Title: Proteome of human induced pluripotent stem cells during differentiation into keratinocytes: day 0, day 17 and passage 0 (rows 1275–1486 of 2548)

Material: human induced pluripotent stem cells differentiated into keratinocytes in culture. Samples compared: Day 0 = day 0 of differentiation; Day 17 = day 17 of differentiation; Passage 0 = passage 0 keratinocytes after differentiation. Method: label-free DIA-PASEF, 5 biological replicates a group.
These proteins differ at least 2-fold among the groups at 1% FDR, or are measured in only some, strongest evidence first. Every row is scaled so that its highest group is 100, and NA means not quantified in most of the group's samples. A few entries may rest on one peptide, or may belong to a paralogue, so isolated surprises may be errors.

- MRTO4 – mRNA turnover protein 4 homolog [Q9UKD2] | Day 0 = 100, Day 17 = 39, Passage 0 = 54
- IARS2 – Isoleucine--tRNA ligase, mitochondrial [Q9NSE4] | Day 0 = 43, Day 17 = 100, Passage 0 = 71
- ARMC6 – Armadillo repeat-containing protein 6 [Q6NXE6] | Day 0 = 100, Day 17 = 38, Passage 0 = 58
- TP53I3 – Quinone oxidoreductase PIG3 [Q53FA7] | Day 0 = 41, Day 17 = 87, Passage 0 = 100
- GIGYF1 – GRB10-interacting GYF protein 1 [O75420] | Day 0 = 100, Day 17 = 37, Passage 0 = 36
- CYB5R3 – NADH-cytochrome b5 reductase 3 [P00387] | Day 0 = 41, Day 17 = 100, Passage 0 = 84
- GOLGA2 – Golgin subfamily A member 2 [Q08379] | Day 0 = 45, Day 17 = 100, Passage 0 = 80
- MRS2 – Magnesium transporter MRS2 homolog, mitochondrial [Q9HD23] | Day 0 = 100, Day 17 = 33, Passage 0 = 35
- FLNA – Filamin-A [P21333] | Day 0 = 42, Day 17 = 68, Passage 0 = 100
- C5orf24 – UPF0461 protein C5orf24 [Q7Z6I8] | Day 0 = 29, Day 17 = 69, Passage 0 = 100
- GAMT – Guanidinoacetate N-methyltransferase [Q14353] | Day 0 = 28, Day 17 = 89, Passage 0 = 100
- GCSH – Glycine cleavage system H protein, mitochondrial [P23434] | Day 0 = 100, Day 17 = 69, Passage 0 = 27
- CBL – E3 ubiquitin-protein ligase CBL [P22681] | Day 0 = 100, Day 17 = 45, Passage 0 = 43
- SLC35B2 – Adenosine 3'-phospho 5'-phosphosulfate transporter 1 [Q8TB61] | Day 0 = 28, Day 17 = 100, Passage 0 = 52
- MOSPD2 – Motile sperm domain-containing protein 2 [Q8NHP6] | Day 0 = 45, Day 17 = 100, Passage 0 = 83
- VPS29 – Vacuolar protein sorting-associated protein 29 [Q9UBQ0] | Day 0 = 42, Day 17 = 77, Passage 0 = 100
- ALCAM – CD166 antigen [Q13740] | Day 0 = 32, Day 17 = 100, Passage 0 = 65
- PSMD9 – 26S proteasome non-ATPase regulatory subunit 9 [O00233] | Day 0 = 40, Day 17 = 74, Passage 0 = 100
- TSPAN6 – Tetraspanin-6 [O43657] | Day 0 = 66, Day 17 = 100, Passage 0 = 33
- RAC3 – Ras-related C3 botulinum toxin substrate 3 [P60763] | Day 0 = 32, Day 17 = 75, Passage 0 = 100
- NOC3L – Nucleolar complex protein 3 homolog [Q8WTT2] | Day 0 = 100, Day 17 = 45, Passage 0 = 64
- GULP1 – PTB domain-containing engulfment adapter protein 1 [Q9UBP9] | Day 0 = 100, Day 17 = 94, Passage 0 = 40
- BICD1 – Protein bicaudal D homolog 1 [Q96G01] | Day 0 = 100, Day 17 = 41, Passage 0 = 48
- MPHOSPH10 – U3 small nucleolar ribonucleoprotein protein MPP10 [O00566] | Day 0 = 100, Day 17 = 39, Passage 0 = 60
- RNF213 – E3 ubiquitin-protein ligase RNF213 [Q63HN8] | Day 0 = 41, Day 17 = 62, Passage 0 = 100
- PLXNB1 – Plexin-B1 [O43157] | Day 0 = 36, Day 17 = 100, Passage 0 = 55
- TDP2 – Tyrosyl-DNA phosphodiesterase 2 [O95551] | Day 0 = 100, Day 17 = 35, Passage 0 = 33
- PRMT3 – Protein arginine N-methyltransferase 3 [O60678] | Day 0 = 100, Day 17 = 39, Passage 0 = 56
- PTER – N-acetyltaurine hydrolase [Q96BW5] | Day 0 = 29, Day 17 = 100, Passage 0 = 49
- ABHD16A – Phosphatidylserine lipase ABHD16A [O95870] | Day 0 = 40, Day 17 = 100, Passage 0 = 40
- FNDC3A – Fibronectin type-III domain-containing protein 3A [Q9Y2H6] | Day 0 = 40, Day 17 = 93, Passage 0 = 100
- KIF23 – Kinesin-like protein KIF23 [Q02241] | Day 0 = 100, Day 17 = 29, Passage 0 = 56
- CAMSAP2 – Calmodulin-regulated spectrin-associated protein 2 [Q08AD1] | Day 0 = 38, Day 17 = 66, Passage 0 = 100
- NUTF2 – Nuclear transport factor 2 [P61970] | Day 0 = 32, Day 17 = 83, Passage 0 = 100
- ORC5 – Origin recognition complex subunit 5 [O43913] | Day 0 = 100, Day 17 = 41, Passage 0 = 50
- NRM – Nurim [Q8IXM6] | Day 0 = 41, Day 17 = 96, Passage 0 = 100
- NCBP2AS2 – Protein NCBP2AS2 [Q69YL0] | Day 0 = 43, Day 17 = 100, Passage 0 = 26
- BOP1 – Ribosome biogenesis protein BOP1 [Q14137] | Day 0 = 100, Day 17 = 34, Passage 0 = 38
- LIG3 – DNA ligase 3 [P49916] | Day 0 = 100, Day 17 = 57, Passage 0 = 45
- FHL1 – Four and a half LIM domains protein 1 [Q13642] | Day 0 = 100, Day 17 = 33, Passage 0 = 40
- ITPK1 – Inositol-tetrakisphosphate 1-kinase [Q13572] | Day 0 = 100, Day 17 = 31, Passage 0 = 49
- HAUS1 – HAUS augmin-like complex subunit 1 [Q96CS2] | Day 0 = 100, Day 17 = 42, Passage 0 = 49
- MAK16 – Protein MAK16 homolog [Q9BXY0] | Day 0 = 100, Day 17 = 45, Passage 0 = 48
- PIGX – GPI alpha-1,4-mannosyltransferase I, stabilizing subunit [Q8TBF5] | Day 0 = 34, Day 17 = 91, Passage 0 = 100
- HMGB3 – High mobility group protein B3 [O15347] | Day 0 = 100, Day 17 = 51, Passage 0 = 38
- GSS – Glutathione synthetase [P48637] | Day 0 = 44, Day 17 = 86, Passage 0 = 100
- GNA11 – Guanine nucleotide-binding protein subunit alpha-11 [P29992] | Day 0 = 38, Day 17 = 100, Passage 0 = 92
- XRN2 – 5'-3' exoribonuclease 2 [Q9H0D6] | Day 0 = 100, Day 17 = 46, Passage 0 = 60
- MCMBP – Mini-chromosome maintenance complex-binding protein [Q9BTE3] | Day 0 = 100, Day 17 = 40, Passage 0 = 42
- ANK2 – Ankyrin-2 [Q01484] | Day 0 = 100, Day 17 = 33, Passage 0 = 39
- CHD1 – Chromodomain-helicase-DNA-binding protein 1 [O14646] | Day 0 = 100, Day 17 = 44, Passage 0 = 47
- ERGIC3 – Endoplasmic reticulum-Golgi intermediate compartment protein 3 [Q9Y282] | Day 0 = 34, Day 17 = 100, Passage 0 = 82
- FAM120A – Constitutive coactivator of PPAR-gamma-like protein 1 [Q9NZB2] | Day 0 = 43, Day 17 = 84, Passage 0 = 100
- INO80C – INO80 complex subunit C [Q6PI98] | Day 0 = 100, Day 17 = 35, Passage 0 = 57
- BRD2 – Bromodomain-containing protein 2 [P25440] | Day 0 = 100, Day 17 = 40, Passage 0 = 53
- MCCC1 – Methylcrotonoyl-CoA carboxylase subunit alpha, mitochondrial [Q96RQ3] | Day 0 = 32, Day 17 = 100, Passage 0 = 50
- RIN1 – Ras and Rab interactor 1 [Q13671] | Day 0 = 46, Day 17 = 39, Passage 0 = 100
- SLC27A1 – Long-chain fatty acid transport protein 1 [Q6PCB7] | Day 0 = 38, Day 17 = 91, Passage 0 = 100
- ORC4 – Origin recognition complex subunit 4 [O43929] | Day 0 = 100, Day 17 = 41, Passage 0 = 45
- PAPOLG – Poly(A) polymerase gamma [Q9BWT3] | Day 0 = 100, Day 17 = 38, Passage 0 = 39
- CISD1 – CDGSH iron-sulfur domain-containing protein 1 [Q9NZ45] | Day 0 = 76, Day 17 = 100, Passage 0 = 33
- FKBP14 – Peptidyl-prolyl cis-trans isomerase FKBP14 [Q9NWM8] | Day 0 = 34, Day 17 = 72, Passage 0 = 100
- MEMO1 – Protein MEMO1 [Q9Y316] | Day 0 = 39, Day 17 = 66, Passage 0 = 100
- PAICS – Bifunctional phosphoribosylaminoimidazole carboxylase/phosphoribosylaminoimidazole succinocarboxamide synthetase [P22234] | Day 0 = 100, Day 17 = 41, Passage 0 = 41
- PIK3CA – Phosphatidylinositol 4,5-bisphosphate 3-kinase catalytic subunit alpha isoform [P42336] | Day 0 = 38, Day 17 = 100, Passage 0 = 85
- DCTN6 – Dynactin subunit 6 [O00399] | Day 0 = 38, Day 17 = 100, Passage 0 = 99
- ATL1 – Atlastin-1 [Q8WXF7] | Day 0 = 30, Day 17 = 51, Passage 0 = 100
- CYFIP2 – Cytoplasmic FMR1-interacting protein 2 [Q96F07] | Day 0 = 59, Day 17 = 43, Passage 0 = 100
- PRPS1 – Ribose-phosphate pyrophosphokinase 1 [P60891] | Day 0 = 100, Day 17 = 37, Passage 0 = 39
- DDAH2 – Putative hydrolase DDAH2 [O95865] | Day 0 = 47, Day 17 = 100, Passage 0 = 38
- MAOA – Amine oxidase [flavin-containing] A [P21397] | Day 0 = 26, Day 17 = 84, Passage 0 = 100
- POLR1B – DNA-directed RNA polymerase I subunit RPA2 [Q9H9Y6] | Day 0 = 100, Day 17 = 43, Passage 0 = 59
- SMC6 – Structural maintenance of chromosomes protein 6 [Q96SB8] | Day 0 = 100, Day 17 = 42, Passage 0 = 57
- LARP1 – La-related protein 1 [Q6PKG0] | Day 0 = 100, Day 17 = 43, Passage 0 = 56
- VPS26B – Vacuolar protein sorting-associated protein 26B [Q4G0F5] | Day 0 = 45, Day 17 = 90, Passage 0 = 100
- PPP6R2 – Serine/threonine-protein phosphatase 6 regulatory subunit 2 [O75170] | Day 0 = 44, Day 17 = 100, Passage 0 = 85
- KDM2B – Lysine-specific demethylase 2B [Q8NHM5] | Day 0 = 100, Day 17 = 35, Passage 0 = 34
- YBX3 – Y-box-binding protein 3 [P16989] | Day 0 = 100, Day 17 = 38, Passage 0 = 62
- ELOA – Elongin-A [Q14241] | Day 0 = 100, Day 17 = 37, Passage 0 = 81
- CEP43 – Centrosomal protein 43 [O95684] | Day 0 = 100, Day 17 = 29, Passage 0 = 54
- MCC – Colorectal mutant cancer protein [P23508] | Day 0 = 43, Day 17 = 37, Passage 0 = 100
- NEPRO – Nucleolus and neural progenitor protein [Q6NW34] | Day 0 = 100, Day 17 = 40, Passage 0 = 63
- NSUN6 – tRNA (cytosine(72)-C(5))-methyltransferase NSUN6 [Q8TEA1] | Day 0 = 100, Day 17 = 39, Passage 0 = 65
- NDFIP2 – NEDD4 family-interacting protein 2 [Q9NV92] | Day 0 = 36, Day 17 = 62, Passage 0 = 100
- CACNA2D1 – Voltage-dependent calcium channel subunit alpha-2/delta-1 [P54289] | Day 0 = 100, Day 17 = 33, Passage 0 = 43
- CDIPT – CDP-diacylglycerol--inositol 3-phosphatidyltransferase [O14735] | Day 0 = 43, Day 17 = 100, Passage 0 = 91
- KDM1A – Lysine-specific histone demethylase 1A [O60341] | Day 0 = 100, Day 17 = 54, Passage 0 = 48
- DDX54 – ATP-dependent RNA helicase DDX54 [Q8TDD1] | Day 0 = 100, Day 17 = 41, Passage 0 = 47
- C11orf54 – Ester hydrolase C11orf54 [Q9H0W9] | Day 0 = 59, Day 17 = 100, Passage 0 = 39
- SCAMP2 – Secretory carrier-associated membrane protein 2 [O15127] | Day 0 = 33, Day 17 = 100, Passage 0 = 53
- OGFOD1 – Prolyl 3-hydroxylase OGFOD1 [Q8N543] | Day 0 = 100, Day 17 = 41, Passage 0 = 50
- GOLGA4 – Golgin subfamily A member 4 [Q13439] | Day 0 = 43, Day 17 = 100, Passage 0 = 90
- HDLBP – Vigilin [Q00341] | Day 0 = 46, Day 17 = 93, Passage 0 = 100
- CHD1L – Chromodomain-helicase-DNA-binding protein 1-like [Q86WJ1] | Day 0 = 100, Day 17 = 41, Passage 0 = 61
- RCHY1 – RING finger and CHY zinc finger domain-containing protein 1 [Q96PM5] | Day 0 = 100, Day 17 = 36, Passage 0 = 48
- MFAP2 – Microfibrillar-associated protein 2 [P55001] | Day 0 = 100, Day 17 = 60, Passage 0 = 33
- CSTF2T – Cleavage stimulation factor subunit 2 tau variant [Q9H0L4] | Day 0 = 100, Day 17 = 38, Passage 0 = 63
- TTI1 – TELO2-interacting protein 1 homolog [O43156] | Day 0 = 100, Day 17 = 37, Passage 0 = 62
- MAN1B1 – Endoplasmic reticulum mannosyl-oligosaccharide 1,2-alpha-mannosidase [Q9UKM7] | Day 0 = 41, Day 17 = 82, Passage 0 = 100
- TXNRD1 – Thioredoxin reductase 1, cytoplasmic [Q16881] | Day 0 = 100, Day 17 = 69, Passage 0 = 41
- GSTO1 – Glutathione S-transferase omega-1 [P78417] | Day 0 = 44, Day 17 = 100, Passage 0 = 94
- BRMS1 – Breast cancer metastasis-suppressor 1 [Q9HCU9] | Day 0 = 100, Day 17 = 34, Passage 0 = 34
- CC2D1B – Coiled-coil and C2 domain-containing protein 1B [Q5T0F9] | Day 0 = 43, Day 17 = 91, Passage 0 = 100
- TM7SF2 – Delta(14)-sterol reductase TM7SF2 [O76062] | Day 0 = 46, Day 17 = 100, Passage 0 = 68
- GBF1 – Golgi-specific brefeldin A-resistance guanine nucleotide exchange factor 1 [Q92538] | Day 0 = 49, Day 17 = 97, Passage 0 = 100
- GUSB – Beta-glucuronidase [P08236] | Day 0 = 42, Day 17 = 100, Passage 0 = 45
- SLC25A20 – Mitochondrial carnitine/acylcarnitine carrier protein [O43772] | Day 0 = 37, Day 17 = 76, Passage 0 = 100
- SLC30A7 – Zinc transporter 7 [Q8NEW0] | Day 0 = 33, Day 17 = 100, Passage 0 = 74
- ZMYM4 – Zinc finger MYM-type protein 4 [Q5VZL5] | Day 0 = 100, Day 17 = 46, Passage 0 = 45
- MAPK1 – Mitogen-activated protein kinase 1 [P28482] | Day 0 = 43, Day 17 = 100, Passage 0 = 81
- PLIN3 – Perilipin-3 [O60664] | Day 0 = 38, Day 17 = 100, Passage 0 = 82
- GRAMD1A – Protein Aster-A [Q96CP6] | Day 0 = 100, Day 17 = 42, Passage 0 = 48
- LRRC57 – Leucine-rich repeat-containing protein 57 [Q8N9N7] | Day 0 = 39, Day 17 = 100, Passage 0 = 74
- CHEK2 – Serine/threonine-protein kinase Chk2 [O96017] | Day 0 = 100, Day 17 = 40, Passage 0 = 49
- P3H3 – Prolyl 3-hydroxylase 3 [Q8IVL6] | Day 0 = 41, Day 17 = 85, Passage 0 = 100
- ZNF644 – Zinc finger protein 644 [Q9H582] | Day 0 = 100, Day 17 = 45, Passage 0 = 58
- CFAP298 – Cilia- and flagella-associated protein 298 [P57076] | Day 0 = 100, Day 17 = 36, Passage 0 = 52
- DDX49 – Probable ATP-dependent RNA helicase DDX49 [Q9Y6V7] | Day 0 = 100, Day 17 = 39, Passage 0 = 60
- RAB35 – Ras-related protein Rab-35 [Q15286] | Day 0 = 38, Day 17 = 100, Passage 0 = 77
- AATF – Protein AATF [Q9NY61] | Day 0 = 100, Day 17 = 38, Passage 0 = 57
- ENTPD4 – Ectonucleoside triphosphate diphosphohydrolase 4 [Q9Y227] | Day 0 = 34, Day 17 = 100, Passage 0 = 70
- CETN3 – Centrin-3 [O15182] | Day 0 = 100, Day 17 = 56, Passage 0 = 36
- RBMS2 – RNA-binding motif, single-stranded-interacting protein 2 [Q15434] | Day 0 = 31, Day 17 = 71, Passage 0 = 100
- CORO1B – Coronin-1B [Q9BR76] | Day 0 = 41, Day 17 = 100, Passage 0 = 78
- PTK7 – Inactive tyrosine-protein kinase 7 [Q13308] | Day 0 = 48, Day 17 = 94, Passage 0 = 100
- HMGN5 – High mobility group nucleosome-binding domain-containing protein 5 [P82970] | Day 0 = 100, Day 17 = 27, Passage 0 = 66
- CCNB2 – G2/mitotic-specific cyclin-B2 [O95067] | Day 0 = 100, Day 17 = 27, Passage 0 = 46
- MAPT – Microtubule-associated protein tau [P10636] | Day 0 = 100, Day 17 = 77, Passage 0 = 29
- AGRN – Agrin [O00468] | Day 0 = 42, Day 17 = 100, Passage 0 = 97
- CHD3 – Chromodomain-helicase-DNA-binding protein 3 [Q12873] | Day 0 = 37, Day 17 = 65, Passage 0 = 100
- CTSD – Cathepsin D [P07339] | Day 0 = 39, Day 17 = 100, Passage 0 = 46
- TFG – Protein TFG [Q92734] | Day 0 = 40, Day 17 = 94, Passage 0 = 100
- CTSV – Cathepsin L2 [O60911] | Day 0 = 100, Day 17 = 39, Passage 0 = 30
- SEL1L – Protein sel-1 homolog 1 [Q9UBV2] | Day 0 = 40, Day 17 = 100, Passage 0 = 85
- MRPL43 – Large ribosomal subunit protein mL43 [Q8N983] | Day 0 = 67, Day 17 = 100, Passage 0 = 24
- CLDN7 – Claudin-7 [O95471] | Day 0 = 35, Day 17 = 100, Passage 0 = 38
- TOR2A – Torsin-2A [Q5JU69] | Day 0 = 39, Day 17 = 100, Passage 0 = 67
- GDAP2 – Ganglioside-induced differentiation-associated protein 2 [Q9NXN4] | Day 0 = 36, Day 17 = 100, Passage 0 = 72
- ANAPC1 – Anaphase-promoting complex subunit 1 [Q9H1A4] | Day 0 = 100, Day 17 = 44, Passage 0 = 60
- ITM2C – Integral membrane protein 2C [Q9NQX7] | Day 0 = 100, Day 17 = 49, Passage 0 = 36
- DIMT1 – Dimethyladenosine transferase [Q9UNQ2] | Day 0 = 100, Day 17 = 42, Passage 0 = 46
- PPT2 – Lysosomal thioesterase PPT2 [Q9UMR5] | Day 0 = 57, Day 17 = 100, Passage 0 = 30
- EPB41L5 – Band 4.1-like protein 5 [Q9HCM4] | Day 0 = 72, Day 17 = 100, Passage 0 = 39
- TFB1M – Dimethyladenosine transferase 1, mitochondrial [Q8WVM0] | Day 0 = 100, Day 17 = 67, Passage 0 = 42
- PALM2AKAP2 – PALM2-AKAP2 fusion protein [Q9Y2D5] | Day 0 = 42, Day 17 = 100, Passage 0 = 80
- NTHL1 – Endonuclease III-like protein 1 [P78549] | Day 0 = 100, Day 17 = 32, Passage 0 = 37
- MOGS – Mannosyl-oligosaccharide glucosidase [Q13724] | Day 0 = 43, Day 17 = 100, Passage 0 = 74
- LRCH4 – Leucine-rich repeat and calponin homology domain-containing protein 4 [O75427] | Day 0 = 36, Day 17 = 100, Passage 0 = 41
- HLTF – Helicase-like transcription factor [Q14527] | Day 0 = 100, Day 17 = 42, Passage 0 = 54
- SPRYD7 – SPRY domain-containing protein 7 [Q5W111] | Day 0 = 40, Day 17 = 100, Passage 0 = 79
- PATJ – InaD-like protein [Q8NI35] | Day 0 = 40, Day 17 = 100, Passage 0 = 65
- SRSF7 – Serine/arginine-rich splicing factor 7 [Q16629] | Day 0 = 100, Day 17 = 54, Passage 0 = 47
- CKS2 – Cyclin-dependent kinases regulatory subunit 2 [P33552] | Day 0 = 100, Day 17 = 26, Passage 0 = 50
- GALC – Galactocerebrosidase [P54803] | Day 0 = 37, Day 17 = 100, Passage 0 = 47
- GPN3 – GPN-loop GTPase 3 [Q9UHW5] | Day 0 = 100, Day 17 = 40, Passage 0 = 47
- ELAC2 – Zinc phosphodiesterase ELAC protein 2 [Q9BQ52] | Day 0 = 100, Day 17 = 41, Passage 0 = 45
- ILK – Scaffold protein ILK [Q13418] | Day 0 = 44, Day 17 = 72, Passage 0 = 100
- TSPYL1 – Testis-specific Y-encoded-like protein 1 [Q9H0U9] | Day 0 = 100, Day 17 = 38, Passage 0 = 53
- MPV17 – Mitochondrial inner membrane protein Mpv17 [P39210] | Day 0 = 41, Day 17 = 80, Passage 0 = 100
- PACS2 – Phosphofurin acidic cluster sorting protein 2 [Q86VP3] | Day 0 = 45, Day 17 = 99, Passage 0 = 100
- EXOSC10 – Exosome complex component 10 [Q01780] | Day 0 = 100, Day 17 = 46, Passage 0 = 53
- RRP9 – U3 small nucleolar RNA-interacting protein 2 [O43818] | Day 0 = 100, Day 17 = 42, Passage 0 = 46
- SLC27A4 – Long-chain fatty acid transport protein 4 [Q6P1M0] | Day 0 = 45, Day 17 = 100, Passage 0 = 76
- IMPDH2 – Inosine-5'-monophosphate dehydrogenase 2 [P12268] | Day 0 = 100, Day 17 = 41, Passage 0 = 46
- SUMF2 – Inactive C-alpha-formylglycine-generating enzyme 2 [Q8NBJ7] | Day 0 = 38, Day 17 = 92, Passage 0 = 100
- DLG3 – Disks large homolog 3 [Q92796] | Day 0 = 100, Day 17 = 71, Passage 0 = 42
- HEXA – Beta-hexosaminidase subunit alpha [P06865] | Day 0 = 35, Day 17 = 100, Passage 0 = 55
- SOX15 – Transcription factor SOX-15 [O60248] | Day 0 = 39, Day 17 = 29, Passage 0 = 100
- RCN1 – Reticulocalbin-1 [Q15293] | Day 0 = 48, Day 17 = 100, Passage 0 = 42
- IMP4 – U3 small nucleolar ribonucleoprotein protein IMP4 [Q96G21] | Day 0 = 100, Day 17 = 40, Passage 0 = 62
- TMED3 – Transmembrane emp24 domain-containing protein 3 [Q9Y3Q3] | Day 0 = 41, Day 17 = 100, Passage 0 = 95
- PPP1R37 – Protein phosphatase 1 regulatory subunit 37 [O75864] | Day 0 = 41, Day 17 = 100, Passage 0 = 87
- MID1 – E3 ubiquitin-protein ligase Midline-1 [O15344] | Day 0 = 44, Day 17 = 86, Passage 0 = 100
- POU2F1 – POU domain, class 2, transcription factor 1 [P14859] | Day 0 = 100, Day 17 = 70, Passage 0 = 44
- SORBS3 – Vinexin [O60504] | Day 0 = 43, Day 17 = 100, Passage 0 = 88
- TUBB6 – Tubulin beta-6 chain [Q9BUF5] | Day 0 = 41, Day 17 = 100, Passage 0 = 94
- YIF1A – Protein YIF1A [O95070] | Day 0 = 26, Day 17 = 100, Passage 0 = 89
- CDK1 – Cyclin-dependent kinase 1 [P06493] | Day 0 = 100, Day 17 = 40, Passage 0 = 71
- ZCCHC8 – Zinc finger CCHC domain-containing protein 8 [Q6NZY4] | Day 0 = 100, Day 17 = 43, Passage 0 = 48
- POGZ – Pogo transposable element with ZNF domain [Q7Z3K3] | Day 0 = 100, Day 17 = 49, Passage 0 = 45
- CAPZA1 – F-actin-capping protein subunit alpha-1 [P52907] | Day 0 = 49, Day 17 = 100, Passage 0 = 96
- MTMR3 – Phosphatidylinositol-3,5-bisphosphate 3-phosphatase MTMR3 [Q13615] | Day 0 = 42, Day 17 = 73, Passage 0 = 100
- BUD23 – 18S rRNA (guanine-N(7))-methyltransferase [O43709] | Day 0 = 100, Day 17 = 39, Passage 0 = 63
- HERC5 – E3 ISG15--protein ligase HERC5 [Q9UII4] | Day 0 = 100, Day 17 = 32, Passage 0 = 80
- ZNF687 – Zinc finger protein 687 [Q8N1G0] | Day 0 = 100, Day 17 = 50, Passage 0 = 45
- CACYBP – Calcyclin-binding protein [Q9HB71] | Day 0 = 100, Day 17 = 49, Passage 0 = 40
- DNAJC5 – DnaJ homolog subfamily C member 5 [Q9H3Z4] | Day 0 = 41, Day 17 = 91, Passage 0 = 100
- ATP6V0A1 – V-type proton ATPase 116 kDa subunit a 1 [Q93050] | Day 0 = 44, Day 17 = 100, Passage 0 = 60
- CAB39 – Calcium-binding protein 39 [Q9Y376] | Day 0 = 46, Day 17 = 81, Passage 0 = 100
- NAA40 – N-alpha-acetyltransferase 40 [Q86UY6] | Day 0 = 100, Day 17 = 38, Passage 0 = 41
- ERC1 – ELKS/Rab6-interacting/CAST family member 1 [Q8IUD2] | Day 0 = 44, Day 17 = 71, Passage 0 = 100
- NUMBL – Numb-like protein [Q9Y6R0] | Day 0 = 53, Day 17 = 45, Passage 0 = 100
- CCDC59 – Thyroid transcription factor 1-associated protein 26 [Q9P031] | Day 0 = 100, Day 17 = 38, Passage 0 = 51
- PDCD6 – Programmed cell death protein 6 [O75340] | Day 0 = 46, Day 17 = 73, Passage 0 = 100
- ADAT2 – tRNA-specific adenosine deaminase 2 [Q7Z6V5] | Day 0 = 100, Day 17 = 36, Passage 0 = 81
- TMOD3 – Tropomodulin-3 [Q9NYL9] | Day 0 = 44, Day 17 = 100, Passage 0 = 85
- FBN1 – Fibrillin-1 [P35555] | Day 0 = 34, Day 17 = 69, Passage 0 = 100
- RRBP1 – Ribosome-binding protein 1 [Q9P2E9] | Day 0 = 49, Day 17 = 100, Passage 0 = 90
- CTSL – Procathepsin L [P07711] | Day 0 = 42, Day 17 = 100, Passage 0 = 46
- MCUB – Calcium uniporter regulatory subunit MCUb, mitochondrial [Q9NWR8] | Day 0 = 34, Day 17 = 63, Passage 0 = 100
- VAPA – Vesicle-associated membrane protein-associated protein A [Q9P0L0] | Day 0 = 47, Day 17 = 100, Passage 0 = 70
- GALNT2 – Polypeptide N-acetylgalactosaminyltransferase 2 [Q10471] | Day 0 = 41, Day 17 = 69, Passage 0 = 100
- ZNHIT3 – Zinc finger HIT domain-containing protein 3 [Q15649] | Day 0 = 100, Day 17 = 30, Passage 0 = 46
- MICAL1 – [F-actin]-monooxygenase MICAL1 [Q8TDZ2] | Day 0 = 100, Day 17 = 42, Passage 0 = 59
- FAHD1 – Oxaloacetate tautomerase FAHD1, mitochondrial [Q6P587] | Day 0 = 33, Day 17 = 100, Passage 0 = 73
- TANGO6 – Transport and Golgi organization protein 6 homolog [Q9C0B7] | Day 0 = 100, Day 17 = 39, Passage 0 = 79
- CAPN5 – Calpain-5 [O15484] | Day 0 = 100, Day 17 = 64, Passage 0 = 28
- REL – Proto-oncogene c-Rel [Q04864] | Day 0 = 45, Day 17 = 100, Passage 0 = 86
- WASF2 – Actin-binding protein WASF2 [Q9Y6W5] | Day 0 = 41, Day 17 = 65, Passage 0 = 100
- AP2A2 – AP-2 complex subunit alpha-2 [O94973] | Day 0 = 47, Day 17 = 100, Passage 0 = 92
- ADSL – Adenylosuccinate lyase [P30566] | Day 0 = 100, Day 17 = 43, Passage 0 = 45
- CDC42SE2 – CDC42 small effector protein 2 [Q9NRR3] | Day 0 = 41, Day 17 = 100, Passage 0 = 95